**Lipids in caecal contents of conventional, germ-free and colonized germ-free mice after acute restraint stress (positive-mode late-eluting LC-MS)**

Adult male C57BL/6J mice that were conventional, germ-free, or germ-free but colonized at weaning through exposure to bedding from conventional mice were sampled for caecal contents. Stressed animals were restrained for 15 minutes and culled either right away or after 45 minutes in their home cage, while unstressed controls were only transported. The lipid-rich fraction was profiled by untargeted reversed-phase LC-MS in positive ion mode.

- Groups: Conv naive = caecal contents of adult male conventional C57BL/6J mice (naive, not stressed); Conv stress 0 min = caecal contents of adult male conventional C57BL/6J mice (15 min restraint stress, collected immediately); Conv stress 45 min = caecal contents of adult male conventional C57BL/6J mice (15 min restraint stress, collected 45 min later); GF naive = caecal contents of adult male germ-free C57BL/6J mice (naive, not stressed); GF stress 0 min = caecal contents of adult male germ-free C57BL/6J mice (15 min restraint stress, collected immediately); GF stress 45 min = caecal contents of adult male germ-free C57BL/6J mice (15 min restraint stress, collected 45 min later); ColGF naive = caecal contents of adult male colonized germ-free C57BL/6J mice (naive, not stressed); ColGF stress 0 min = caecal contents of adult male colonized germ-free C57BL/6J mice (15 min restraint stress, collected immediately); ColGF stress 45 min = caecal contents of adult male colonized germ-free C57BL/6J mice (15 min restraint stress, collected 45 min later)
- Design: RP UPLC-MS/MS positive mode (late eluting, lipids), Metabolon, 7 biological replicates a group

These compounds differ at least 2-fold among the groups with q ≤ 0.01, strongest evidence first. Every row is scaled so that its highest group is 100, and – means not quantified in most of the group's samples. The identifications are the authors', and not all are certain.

Name,Conv naive,Conv stress 0 min,Conv stress 45 min,GF naive,GF stress 0 min,GF stress 45 min,ColGF naive,ColGF stress 0 min,ColGF stress 45 min
3-Ketosphinganine,76,98,100,<1,<1,<1,62,64,87
PE 16:0/18:2,37,100,62,5,3,4,67,70,78
Cer 18:0;O3/16:0,42,100,73,5,5,5,56,66,66
CAR 12:0,4,4,3,100,94,93,8,5,6
CAR 18:1;DC (tentative),2,3,5,90,97,100,5,<1,3
CAR 14:1 (tentative),2,3,2,100,91,91,3,3,2
CAR 18:2 (tentative),8,5,9,100,79,90,7,3,5
alpha-Tocopherol acetate,25,23,16,87,100,99,24,27,12
Linoleoylcholine (tentative),46,9,15,88,97,100,16,10,7
Arachidoyl ethanolamide (tentative),52,53,47,11,13,9,76,100,96
LPE 18:2 (tentative),23,18,12,100,82,83,27,18,16
Oleoylcholine,45,8,18,84,100,99,16,12,10
LPC 18:0,13,12,23,100,82,94,27,20,25
Palmitoylcholine,54,14,22,84,100,100,26,17,15
Stearoyl ethanolamide,83,70,81,24,21,18,100,85,99
LPC 16:0,27,25,18,100,80,79,45,27,30
LPE 18:0,14,16,27,97,92,100,30,26,29
NAE 22:0 (tentative),46,46,41,17,14,14,81,100,80
gamma-Tocopherol or beta-Tocopherol,91,68,96,25,21,22,82,100,81
CAR 16:1 (tentative),16,11,27,100,78,81,11,8,18
PE 18:0/18:1,67,65,100,12,7,7,50,36,59
Cer t18:0/18:0 (tentative),54,53,78,19,15,17,58,100,67
alpha-Tocotrienol,100,47,97,19,18,17,66,83,62
Carotene diol,76,76,76,32,25,27,100,98,88
Oleoyl ethanolamide,63,42,48,21,16,16,82,41,100
Sphinganine,70,54,100,23,22,23,80,98,94
delta-Tocopherol,97,77,100,30,26,28,85,88,85
Palmitoyl ethanolamide,73,53,58,25,24,21,100,67,93
gamma-Tocotrienol,83,78,93,31,27,28,99,100,83
Cer 18:0;O2/18:0 (tentative),64,58,66,19,15,16,70,100,53
MGDG 16:0_18:2 (tentative),73,91,100,21,20,20,71,62,54
CAR 20:1 (tentative),49,41,100,20,15,16,53,57,69
LPC 18:1,45,47,20,100,78,76,77,43,36
LPE 16:0,28,87,46,22,20,20,51,100,77
LPC 18:2,49,39,27,100,85,89,60,44,26
Protoporphyrin IX,36,35,54,90,96,100,26,40,32
CAR 16:0,38,22,76,100,74,76,36,28,53
Bilirubin (tentative),55,70,74,35,18,25,68,86,100
Cer 18:2;O2/16:0 (tentative),58,48,74,38,29,35,72,100,91
LPE P-18:1 (tentative),19,32,31,100,72,76,23,17,21
PC 18:2/18:2,37,40,12,37,26,39,100,44,27
Cholest-4-en-3-one,65,52,45,27,26,28,68,100,98
PC 18:1/18:2 (tentative),40,35,19,30,27,29,100,51,26
CAR 20:2 (tentative),58,51,94,48,28,33,68,67,100
DG 18:2_18:3 (tentative),87,27,23,89,100,100,59,64,32
Sphingosine,57,39,72,32,31,32,67,95,100
Lignoceroyl ethanolamide (tentative),41,33,42,28,26,29,65,100,90
DG 18:2_18:2 (tentative),72,24,10,29,24,19,100,85,81
Bilirubin,59,48,69,28,24,24,62,100,79
PE P-16:0/20:4 (tentative),27,38,68,100,66,86,33,29,33
Cer 18:1;O2/18:0 (tentative),44,31,65,39,32,34,47,100,51
CAR 17:0 (tentative),43,36,89,50,31,51,56,51,100
CAR 15:0 (tentative),29,37,63,100,74,76,40,32,65
Linolenoyl ethanolamide,81,34,41,45,41,34,100,34,65
PC 16:0/16:0,36,38,71,100,86,92,52,60,64
MGDG 18:2_18:2 (tentative),72,73,41,100,95,99,94,90,63
Glycitein,88,26,30,77,56,50,100,23,24
Cer 20:1;O2/20:0 (tentative),40,45,71,36,40,41,37,79,100
DGDG 18:2_18:2 (tentative),65,60,39,77,72,74,100,71,77
DGDG 16:0/18:2 (tentative),55,53,37,65,63,60,100,73,74
CAR 18:1,44,42,100,67,52,59,45,55,89
MGDG 18:2/18:3 (tentative),73,83,45,96,91,84,100,81,54
PC 18:0/20:4,29,27,67,100,40,51,34,39,48
Biliverdin,37,41,49,83,74,75,46,100,77
PE P-18:0/20:4 (tentative),32,48,80,100,45,71,42,32,39
Fucosterol,43,47,51,77,89,100,47,61,52
LPC 18:3 (tentative),71,58,56,100,91,77,74,52,45
DGDG 16:0/18:3,53,52,29,57,59,56,100,74,75
DGDG 18:2/18:3 (tentative),88,67,45,81,68,74,100,82,88
PE P-16:0/18:1 (tentative),77,65,100,49,39,50,58,64,69
PC 16:0/20:4,68,68,95,100,52,73,62,50,72

Sphingoid bases and ceramides are lower in germ-free contents: 3-ketosphinganine is near zero and sphinganine is at about a quarter of the levels in colonized and conventional mice. This fits the fact that gut Bacteroidetes synthesize sphingolipids. By contrast, acylcarnitines such as CAR 12:0, CAR 14:1 and CAR 18:2, together with lysophospholipids such as LPC 16:0 and LPE 18:0, are highest in germ-free mice, probably reflecting host-derived material that bacteria would otherwise degrade.